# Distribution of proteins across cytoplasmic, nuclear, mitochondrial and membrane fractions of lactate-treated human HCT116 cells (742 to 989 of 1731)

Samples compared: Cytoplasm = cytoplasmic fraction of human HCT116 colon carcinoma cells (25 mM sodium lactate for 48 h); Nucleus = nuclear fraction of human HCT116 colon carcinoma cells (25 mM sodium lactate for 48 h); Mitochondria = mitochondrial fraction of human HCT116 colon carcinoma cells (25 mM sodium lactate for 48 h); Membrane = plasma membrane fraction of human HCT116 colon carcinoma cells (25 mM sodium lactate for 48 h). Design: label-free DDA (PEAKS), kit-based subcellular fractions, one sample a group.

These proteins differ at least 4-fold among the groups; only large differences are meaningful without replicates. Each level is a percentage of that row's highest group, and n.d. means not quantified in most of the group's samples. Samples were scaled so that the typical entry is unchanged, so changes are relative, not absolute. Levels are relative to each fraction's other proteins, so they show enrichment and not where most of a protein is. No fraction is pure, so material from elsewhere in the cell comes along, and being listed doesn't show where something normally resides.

| gene | description | Cytoplasm | Nucleus | Mitochondria | Membrane |
| --- | --- | --- | --- | --- | --- |
| RAB10 | Ras-related protein Rab-10 | 4 | 7 | 100 | 48 |
| RCC2 | Protein RCC2 | 11 | 90 | 100 | 26 |
| CPSF3 | Cleavage and polyadenylation specificity factor subunit 3 | 2 | 100 | <1 | <1 |
| TMED7 | Transmembrane emp24 domain-containing protein 7 | n.d. | 11 | 100 | 59 |
| COPA | Coatomer subunit alpha | 100 | 18 | 51 | 73 |
| ABHD10 | Palmitoyl-protein thioesterase ABHD10, mitochondrial | 100 | 10 | 92 | 29 |
| TM9SF2 | Transmembrane 9 superfamily member 2 | 5 | n.d. | 98 | 100 |
| TRIM72 | Tripartite motif-containing protein 72 | 50 | 6 | 7 | 100 |
| TMEM126A | Transmembrane protein 126A | n.d. | 4 | 100 | <1 |
| MARCKSL1 | MARCKS-related protein | 32 | 1 | 10 | 100 |
| RAD21 | Double-strand-break repair protein rad21 homolog | 2 | 100 | n.d. | <1 |
| NCLN | BOS complex subunit NCLN | n.d. | 17 | 100 | 34 |
| CSNK2A1 | Casein kinase II subunit alpha | 63 | 100 | 30 | 13 |
| PSMC1 | 26S proteasome regulatory subunit 4 | 100 | 5 | 14 | 30 |
| TRMT10C | tRNA methyltransferase 10 homolog C | 15 | 27 | 100 | 12 |
| MYO1D | Unconventional myosin-Id | 1 | 33 | 32 | 100 |
| NOP16 | Nucleolar protein 16 | 3 | 100 | n.d. | 1 |
| RBM28 | RNA-binding protein 28 | 6 | 100 | 1 | 2 |
| CYB5R1 | NADH-cytochrome b5 reductase 1 | n.d. | 3 | 100 | <1 |
| RAE1 | mRNA export factor RAE1 | 5 | 100 | 19 | 3 |
| SEC13 | Protein SEC13 homolog | 27 | 100 | 11 | 18 |
| GARS1 | Glycine--tRNA ligase | 100 | 2 | 17 | 33 |
| ALDOC | Fructose-bisphosphate aldolase C | 100 | n.d. | <1 | 56 |
| GADD45GIP1 | Large ribosomal subunit protein mL64 | 5 | 2 | 100 | 7 |
| CPSF7 | Cleavage and polyadenylation specificity factor subunit 7 | <1 | 100 | 6 | 2 |
| DCBLD2 | Discoidin, CUB and LCCL domain-containing protein 2 | 4 | n.d. | 5 | 100 |
| BTF3 | Transcription factor BTF3 | 100 | 23 | 6 | 75 |
| PYGL | Glycogen phosphorylase, liver form | 100 | n.d. | n.d. | 12 |
| PPIG | Peptidyl-prolyl cis-trans isomerase G | 8 | 100 | <1 | n.d. |
| MRPL16 | Large ribosomal subunit protein uL16m | 3 | 1 | 100 | 2 |
| CSTB | Cystatin-B | 100 | 2 | 10 | 29 |
| XRN2 | 5'-3' exoribonuclease 2 | 100 | 83 | 4 | 17 |
| MAP4 | Microtubule-associated protein 4 | 100 | 44 | 9 | 71 |
| SNRPB2 | U2 small nuclear ribonucleoprotein B'' | 8 | 100 | 11 | <1 |
| SMARCC1 | SWI/SNF complex subunit SMARCC1 | 9 | 100 | 2 | 6 |
| NXF1 | Nuclear RNA export factor 1 | 4 | 100 | n.d. | <1 |
| PSMC2 | 26S proteasome regulatory subunit 7 | 100 | 11 | 33 | 34 |
| PAFAH1B2 | Platelet-activating factor acetylhydrolase IB subunit alpha2 | 100 | n.d. | 11 | 25 |
| ESYT1 | Extended synaptotagmin-1 | 4 | 9 | 78 | 100 |
| ARMC10 | Armadillo repeat-containing protein 10 | n.d. | n.d. | 100 | 3 |
| PSMC3 | 26S proteasome regulatory subunit 6A | 100 | 6 | 14 | 32 |
| OLA1 | Obg-like ATPase 1 | 100 | 2 | 20 | 12 |
| MRPL21 | Large ribosomal subunit protein bL21m | 3 | n.d. | 100 | 4 |
| NUP35 | Nucleoporin NUP35 | n.d. | 100 | 17 | n.d. |
| CHCHD4 | Mitochondrial intermembrane space import and assembly protein 40 | n.d. | n.d. | 100 | 7 |
| PSMA7 | Proteasome subunit alpha type-7 | 100 | <1 | 1 | 43 |
| YLPM1 | YLP motif-containing protein 1 | 2 | 100 | 5 | <1 |
| ABCC1 | Multidrug resistance-associated protein 1 | n.d. | n.d. | 13 | 100 |
| GSTO1 | Glutathione S-transferase omega-1 | 100 | n.d. | n.d. | 13 |
| KRI1 | Protein KRI1 homolog | 6 | 100 | <1 | 1 |
| RTCB | RNA-splicing ligase RtcB homolog | 41 | 100 | 20 | 33 |
| OAT | Ornithine aminotransferase, mitochondrial | 100 | n.d. | 24 | 22 |
| CDC37 | Hsp90 co-chaperone Cdc37 | 100 | n.d. | 4 | 61 |
| PRPF4 | U4/U6 small nuclear ribonucleoprotein Prp4 | 24 | 100 | n.d. | <1 |
| LEMD2 | LEM domain-containing protein 2 | n.d. | 100 | 4 | <1 |
| AGPS | Alkyldihydroxyacetonephosphate synthase, peroxisomal | 2 | 100 | 26 | 93 |
| RDX | Radixin | 11 | 4 | n.d. | 100 |
| RAD23B | UV excision repair protein RAD23 homolog B | 100 | 40 | 1 | 50 |
| MARS1 | Methionine--tRNA ligase, cytoplasmic | 100 | 5 | 29 | 24 |
| MCM4 | DNA replication licensing factor MCM4 | 100 | 1 | 2 | 8 |
| QARS1 | Glutamine--tRNA ligase | 100 | 3 | 29 | 22 |
| MCM7 | DNA replication licensing factor MCM7 | 100 | 2 | 9 | 10 |
| MRPL43 | Large ribosomal subunit protein mL43 | 3 | n.d. | 100 | <1 |
| AKAP13 | A-kinase anchor protein 13 | 12 | 33 | 100 | 4 |
| LUC7L2 | Putative RNA-binding protein Luc7-like 2 | 21 | 100 | 28 | 12 |
| POLDIP3 | Polymerase delta-interacting protein 3 | 3 | 100 | 3 | 3 |
| PFKP | ATP-dependent 6-phosphofructokinase, platelet type | 100 | 3 | 79 | 65 |
| NUTF2 | Nuclear transport factor 2 | 100 | n.d. | n.d. | 24 |
| ERP29 | Endoplasmic reticulum resident protein 29 | 72 | 24 | 6 | 100 |
| TRABD | TraB domain-containing protein | n.d. | n.d. | 100 | <1 |
| CAPZA1 | F-actin-capping protein subunit alpha-1 | 100 | 16 | 26 | 88 |
| CBX5 | Chromobox protein homolog 5 | 13 | 100 | n.d. | <1 |
| CKMT1A | Creatine kinase U-type, mitochondrial | 35 | 100 | 63 | 6 |
| H1-10 | Histone H1.10 | 11 | 100 | <1 | 5 |
| WDR33 | pre-mRNA 3' end processing protein WDR33 | <1 | 100 | 2 | <1 |
| MCM3 | DNA replication licensing factor MCM3 | 100 | 12 | 5 | 11 |
| PSMC4 | 26S proteasome regulatory subunit 6B | 100 | 5 | 15 | 35 |
| EIF4G1 | Eukaryotic translation initiation factor 4 gamma 1 | 100 | 8 | 19 | 43 |
| KARS1 | Lysine--tRNA ligase | 100 | 15 | 53 | 21 |
| MT-ND5 | NADH-ubiquinone oxidoreductase chain 5 | n.d. | 10 | 100 | 3 |
| TPP1 | Tripeptidyl-peptidase 1 | 37 | 8 | 31 | 100 |
| DPYSL2 | Dihydropyrimidinase-related protein 2 | 100 | n.d. | 1 | 14 |
| TMEM43 | Transmembrane protein 43 | n.d. | 69 | 100 | 22 |
| CAPN1 | Calpain-1 catalytic subunit | 23 | 17 | 14 | 100 |
| EIF3C | Eukaryotic translation initiation factor 3 subunit C | 100 | 6 | 40 | 39 |
| DARS1 | Aspartate--tRNA ligase, cytoplasmic | 100 | 12 | 44 | 44 |
| SMARCB1 | SWI/SNF-related matrix-associated actin-dependent regulator of chromatin subfamily B member 1 | 3 | 100 | <1 | 2 |
| CLIC4 | Chloride intracellular channel protein 4 | 47 | <1 | 7 | 100 |
| AARS1 | Alanine--tRNA ligase, cytoplasmic | 100 | 1 | 13 | 20 |
| NT5E | 5'-nucleotidase | n.d. | 16 | 34 | 100 |
| BYSL | Bystin | 7 | 100 | <1 | <1 |
| TTLL12 | Tubulin--tyrosine ligase-like protein 12 | 100 | <1 | 35 | 26 |
| EXOSC10 | Exosome complex component 10 | 18 | 100 | 1 | 2 |
| NKRF | NF-kappa-B-repressing factor | 2 | 100 | n.d. | <1 |
| HMOX2 | Heme oxygenase 2 | <1 | 1 | 100 | 34 |
| DLST | Dihydrolipoyllysine-residue succinyltransferase component of 2-oxoglutarate dehydrogenase complex, mitochondrial | 50 | 19 | 100 | 18 |
| RBBP7 | Histone-binding protein RBBP7 | 100 | 15 | 3 | 14 |
| NUP153 | Nuclear pore complex protein Nup153 | 7 | 100 | 2 | <1 |
| PSMA2 | Proteasome subunit alpha type-2 | 100 | <1 | n.d. | 44 |
| DSC2 | Desmocollin-2 | 5 | <1 | 35 | 100 |
| PRPF38B | Pre-mRNA-splicing factor 38B | 1 | 100 | 1 | n.d. |
| IDH1 | Isocitrate dehydrogenase [NADP] cytoplasmic | 100 | n.d. | 6 | 35 |
| CAPZB | F-actin-capping protein subunit beta | 98 | 20 | 22 | 100 |
| MARCKS | Myristoylated alanine-rich C-kinase substrate | 34 | n.d. | <1 | 100 |
| XPO1 | Exportin-1 | 93 | 3 | 55 | 100 |
| RANGAP1 | Ran GTPase-activating protein 1 | 100 | 7 | 28 | 33 |
| UTP3 | Something about silencing protein 10 | <1 | 100 | n.d. | <1 |
| MCM2 | DNA replication licensing factor MCM2 | 100 | <1 | n.d. | 5 |
| SMARCE1 | SWI/SNF-related matrix-associated actin-dependent regulator of chromatin subfamily E member 1 | 4 | 100 | n.d. | 2 |
| SMARCC2 | SWI/SNF complex subunit SMARCC2 | 6 | 100 | 2 | <1 |
| UGDH | UDP-glucose 6-dehydrogenase | 100 | <1 | 2 | 6 |
| PHGDH | D-3-phosphoglycerate dehydrogenase | 100 | 4 | 79 | 46 |
| PSMD11 | 26S proteasome non-ATPase regulatory subunit 11 | 100 | 5 | 21 | 28 |
| KDM1A | Lysine-specific histone demethylase 1A | 6 | 100 | 3 | 2 |
| DDT | D-dopachrome decarboxylase | 100 | n.d. | 2 | 14 |
| TPT1 | Translationally-controlled tumor protein | 100 | 9 | 26 | 76 |
| LSR | Lipolysis-stimulated lipoprotein receptor | <1 | 3 | 41 | 100 |
| ALDH7A1 | Alpha-aminoadipic semialdehyde dehydrogenase | 100 | <1 | 10 | 16 |
| PHF6 | PHD finger protein 6 | 6 | 100 | 3 | 5 |
| SCRIB | Protein scribble homolog | 5 | <1 | 9 | 100 |
| SMPD4 | Sphingomyelin phosphodiesterase 4 | n.d. | 100 | 4 | n.d. |
| RNH1 | Ribonuclease inhibitor | 100 | 7 | 45 | 76 |
| ADH5 | Alcohol dehydrogenase class-3 | 100 | n.d. | 4 | 38 |
| MSI2 | RNA-binding protein Musashi homolog 2 | 19 | 100 | 5 | 9 |
| PSMA6 | Proteasome subunit alpha type-6 | 100 | <1 | n.d. | 35 |
| GDI2 | Rab GDP dissociation inhibitor beta | 100 | n.d. | <1 | 53 |
| UBAP2L | Ubiquitin-associated protein 2-like | 28 | 2 | 14 | 100 |
| UGGT1 | UDP-glucose:glycoprotein glucosyltransferase 1 | 48 | 3 | 13 | 100 |
| NDUFAF1 | Complex I intermediate-associated protein 30, mitochondrial | n.d. | n.d. | 100 | <1 |
| DNM2 | Dynamin-2 | 11 | 21 | 100 | 45 |
| MTHFD1 | C-1-tetrahydrofolate synthase, cytoplasmic | 83 | 11 | 100 | 44 |
| NUDC | Nuclear migration protein nudC | 100 | n.d. | 14 | 48 |
| YARS2 | Tyrosine--tRNA ligase, mitochondrial | 6 | 100 | 11 | 2 |
| MRPL22 | Large ribosomal subunit protein uL22m | <1 | n.d. | 100 | 4 |
| SMPDL3B | Acid sphingomyelinase-like phosphodiesterase 3b | n.d. | 2 | 17 | 100 |
| ETFA | Electron transfer flavoprotein subunit alpha, mitochondrial | 100 | 6 | 63 | 19 |
| MDN1 | Midasin | 1 | 100 | n.d. | <1 |
| PTPRF | Receptor-type tyrosine-protein phosphatase F | 18 | 2 | 20 | 100 |
| CHMP4B | Charged multivesicular body protein 4b | 3 | 19 | 50 | 100 |
| CAPN2 | Calpain-2 catalytic subunit | 100 | <1 | 16 | 25 |
| SUPV3L1 | ATP-dependent RNA helicase SUPV3L1, mitochondrial | 1 | 100 | 31 | 3 |
| NSF | Vesicle-fusing ATPase | 7 | 1 | 51 | 100 |
| DHCR7 | 7-dehydrocholesterol reductase | n.d. | 23 | 100 | 52 |
| AKAP8L | A-kinase anchor protein 8-like | 10 | 100 | 2 | 2 |
| HCFC1 | Host cell factor 1 | 36 | 100 | 1 | 3 |
| TFIP11 | Tuftelin-interacting protein 11 | <1 | 100 | n.d. | n.d. |
| HINT1 | Adenosine 5'-monophosphoramidase HINT1 | 100 | n.d. | <1 | 15 |
| CAPNS1 | Calpain small subunit 1 | 41 | 7 | 27 | 100 |
| CD276 | CD276 antigen | n.d. | n.d. | 17 | 100 |
| ADNP | Activity-dependent neuroprotector homeobox protein | 14 | 100 | <1 | n.d. |
| HADH | Hydroxyacyl-coenzyme A dehydrogenase, mitochondrial | 5 | 100 | 13 | 3 |
| CSTF3 | Cleavage stimulation factor subunit 3 | 3 | 100 | <1 | <1 |
| NUP85 | Nuclear pore complex protein Nup85 | 4 | 100 | 2 | <1 |
| AKR1A1 | Aldo-keto reductase family 1 member A1 | 100 | n.d. | <1 | 16 |
| NDC1 | Nucleoporin NDC1 | n.d. | 100 | 10 | <1 |
| CTSB | Cathepsin B | 69 | n.d. | 10 | 100 |
| POLR2B | DNA-directed RNA polymerase II subunit RPB2 | 14 | 100 | n.d. | <1 |
| SEC22B | Vesicle-trafficking protein SEC22b | 4 | 7 | 100 | 68 |
| LAMTOR1 | Ragulator complex protein LAMTOR1 | <1 | 2 | 33 | 100 |
| CLTA | Clathrin light chain A | 73 | 43 | 10 | 100 |
| DAP3 | Small ribosomal subunit protein mS29 | 27 | 8 | 100 | 17 |
| OSBPL8 | Oxysterol-binding protein-related protein 8 | 2 | 63 | 100 | 63 |
| CSTF1 | Cleavage stimulation factor subunit 1 | 4 | 100 | <1 | <1 |
| EIF4B | Eukaryotic translation initiation factor 4B | 100 | n.d. | 11 | 42 |
| BCAP31 | B-cell receptor-associated protein 31 | 3 | 28 | 100 | 82 |
| TMEM209 | Transmembrane protein 209 | n.d. | 100 | 4 | n.d. |
| MTHFD1L | Monofunctional C1-tetrahydrofolate synthase, mitochondrial | 10 | 7 | 100 | 11 |
| PTBP3 | Polypyrimidine tract-binding protein 3 | <1 | 100 | <1 | 1 |
| MFAP1 | Microfibrillar-associated protein 1 | 6 | 100 | n.d. | n.d. |
| ARID1A | AT-rich interactive domain-containing protein 1A | 2 | 100 | <1 | <1 |
| YARS1 | Tyrosine--tRNA ligase, cytoplasmic | 100 | 5 | 7 | 35 |
| SUMO2 | Small ubiquitin-related modifier 2 | 100 | 7 | n.d. | 18 |
| SLC25A19 | Mitochondrial thiamine pyrophosphate carrier | n.d. | 11 | 100 | <1 |
| AKAP8 | A-kinase anchor protein 8 | 7 | 100 | n.d. | <1 |
| PSMC6 | 26S proteasome regulatory subunit 10B | 100 | 8 | 17 | 40 |
| TBRG4 | FAST kinase domain-containing protein 4 | 22 | 3 | 100 | 21 |
| SPTLC1 | Serine palmitoyltransferase 1 | n.d. | 9 | 100 | 38 |
| EIF3L | Eukaryotic translation initiation factor 3 subunit L | 100 | 12 | 41 | 58 |
| HDGF | Hepatoma-derived growth factor | 100 | 2 | n.d. | 22 |
| DPF2 | Zinc finger protein ubi-d4 | 4 | 100 | <1 | 2 |
| SNRPG | Small nuclear ribonucleoprotein G | 17 | 100 | 33 | 8 |
| BAIAP2 | BAR/IMD domain-containing adapter protein 2 | 2 | 12 | <1 | 100 |
| MRPS18A | Large ribosomal subunit protein mL66 | 2 | n.d. | 100 | 2 |
| PSMD7 | 26S proteasome non-ATPase regulatory subunit 7 | 100 | 2 | 24 | 29 |
| PSMD3 | 26S proteasome non-ATPase regulatory subunit 3 | 100 | 7 | 18 | 34 |
| MCM6 | DNA replication licensing factor MCM6 | 100 | n.d. | 2 | 5 |
| GPC4 | Glypican-4 | n.d. | 6 | 100 | 10 |
| TPM4 | Tropomyosin alpha-4 chain | 74 | 8 | n.d. | 100 |
| PSMB1 | Proteasome subunit beta type-1 | 100 | 2 | n.d. | 37 |
| PSME1 | Proteasome activator complex subunit 1 | 100 | <1 | 7 | 56 |
| RBM12B | RNA-binding protein 12B | 13 | 100 | 1 | n.d. |
| GNL2 | Nucleolar GTP-binding protein 2 | <1 | 100 | n.d. | n.d. |
| KPNA2 | Importin subunit alpha-1 | 58 | 100 | 42 | 22 |
| BUD31 | Protein BUD31 homolog | n.d. | 100 | n.d. | 1 |
| PPP1CB | Serine/threonine-protein phosphatase PP1-beta catalytic subunit | 30 | 100 | 5 | 52 |
| AP1B1 | AP-1 complex subunit beta-1 | 16 | 2 | 7 | 100 |
| PPL | Periplakin | 11 | 100 | 43 | 21 |
| MRPL17 | Large ribosomal subunit protein bL17m | 4 | n.d. | 100 | 1 |
| CSTF2 | Cleavage stimulation factor subunit 2 | 5 | 100 | 16 | 2 |
| CHORDC1 | Cysteine and histidine-rich domain-containing protein 1 | 100 | <1 | 37 | 60 |
| NPC2 | NPC intracellular cholesterol transporter 2 | 29 | n.d. | 4 | 100 |
| MRPL47 | Large ribosomal subunit protein uL29m | 3 | n.d. | 100 | <1 |
| PGM1 | Phosphoglucomutase-1 | 100 | n.d. | <1 | 10 |
| SYT1 | Synaptotagmin-1 | 1 | 25 | 23 | 100 |
| ZNF638 | Zinc finger protein 638 | 2 | 100 | 69 | 8 |
| ANP32A | Acidic leucine-rich nuclear phosphoprotein 32 family member A | 100 | n.d. | 2 | 47 |
| FXR1 | RNA-binding protein FXR1 | 41 | 24 | 16 | 100 |
| TJP1 | Tight junction protein 1 | 16 | 37 | 58 | 100 |
| FH | Fumarate hydratase, mitochondrial | 100 | n.d. | 9 | 26 |
| APRT | Adenine phosphoribosyltransferase | 100 | 1 | 49 | 23 |
| NAMPT | Nicotinamide phosphoribosyltransferase | 100 | n.d. | 5 | 30 |
| TERF2IP | Telomeric repeat-binding factor 2-interacting protein 1 | 12 | 100 | 2 | 3 |
| EIF3D | Eukaryotic translation initiation factor 3 subunit D | 100 | 12 | 49 | 38 |
| RAB1A | Ras-related protein Rab-1A | 3 | 17 | 100 | 40 |
| ATRX | Transcriptional regulator ATRX | <1 | 100 | 2 | n.d. |
| ERO1A | ERO1-like protein alpha | 73 | n.d. | <1 | 100 |
| SEPTIN11 | Septin-11 | 11 | 11 | 3 | 100 |
| UBE2L3 | Ubiquitin-conjugating enzyme E2 L3 | 100 | n.d. | 91 | 19 |
| UBE2I | SUMO-conjugating enzyme UBC9 | 100 | 3 | 8 | 13 |
| PDP1 | [Pyruvate dehydrogenase [acetyl-transferring]]-phosphatase 1, mitochondrial | 25 | 9 | 100 | 18 |
| NARS1 | Asparagine--tRNA ligase, cytoplasmic | 100 | 60 | 12 | 33 |
| RCN2 | Reticulocalbin-2 | 36 | 4 | 11 | 100 |
| ITGA5 | Integrin alpha-5 | n.d. | n.d. | 6 | 100 |
| GMPS | GMP synthase [glutamine-hydrolyzing] | 100 | n.d. | 12 | 14 |
| RAC1 | Ras-related C3 botulinum toxin substrate 1 | 24 | 56 | 88 | 100 |
| USP7 | Ubiquitin carboxyl-terminal hydrolase 7 | 100 | 27 | 9 | 15 |
| PDLIM5 | PDZ and LIM domain protein 5 | 56 | 2 | 52 | 100 |
| PSMB7 | Proteasome subunit beta type-7 | 100 | n.d. | n.d. | 24 |
| HARS2 | Histidine--tRNA ligase, mitochondrial | 5 | 4 | 100 | 2 |
| XPC | DNA repair protein complementing XP-C cells | n.d. | 100 | 7 | <1 |
| HLA-B | HLA class I histocompatibility antigen, B alpha chain | 2 | 4 | 63 | 100 |
| SLC25A32 | Solute carrier family 25 member 32 | n.d. | n.d. | 100 | 3 |
| PSMB2 | Proteasome subunit beta type-2 | 100 | 2 | n.d. | 12 |
| EVPL | Envoplakin | 10 | 100 | 60 | 15 |
| RAP1B | Ras-related protein Rap-1b | 6 | 12 | 9 | 100 |
| RNPEP | Aminopeptidase B | 100 | n.d. | <1 | 6 |
| NUP188 | Nucleoporin NUP188 | 2 | 100 | n.d. | <1 |
| YES1 | Tyrosine-protein kinase Yes | n.d. | <1 | 15 | 100 |
| EPS8 | Epidermal growth factor receptor kinase substrate 8 | <1 | 5 | n.d. | 100 |
| STRAP | Serine-threonine kinase receptor-associated protein | 100 | 10 | 17 | 41 |
| RPS21 | Small ribosomal subunit protein eS21 | 100 | 54 | 2 | 57 |
| PAPSS1 | Bifunctional 3'-phosphoadenosine 5'-phosphosulfate synthase 1 | 100 | n.d. | 5 | 10 |
| CNDP2 | Cytosolic non-specific dipeptidase | 100 | n.d. | 3 | 11 |
| TBL2 | Transducin beta-like protein 2 | n.d. | 21 | 100 | 11 |
| CMC2 | COX assembly mitochondrial protein 2 homolog | n.d. | n.d. | 100 | 11 |
| CTCF | Transcriptional repressor CTCF | 2 | 100 | <1 | <1 |
| AP2M1 | AP-2 complex subunit mu | 18 | 76 | 28 | 100 |
| AP1G1 | AP-1 complex subunit gamma-1 | 11 | 4 | 10 | 100 |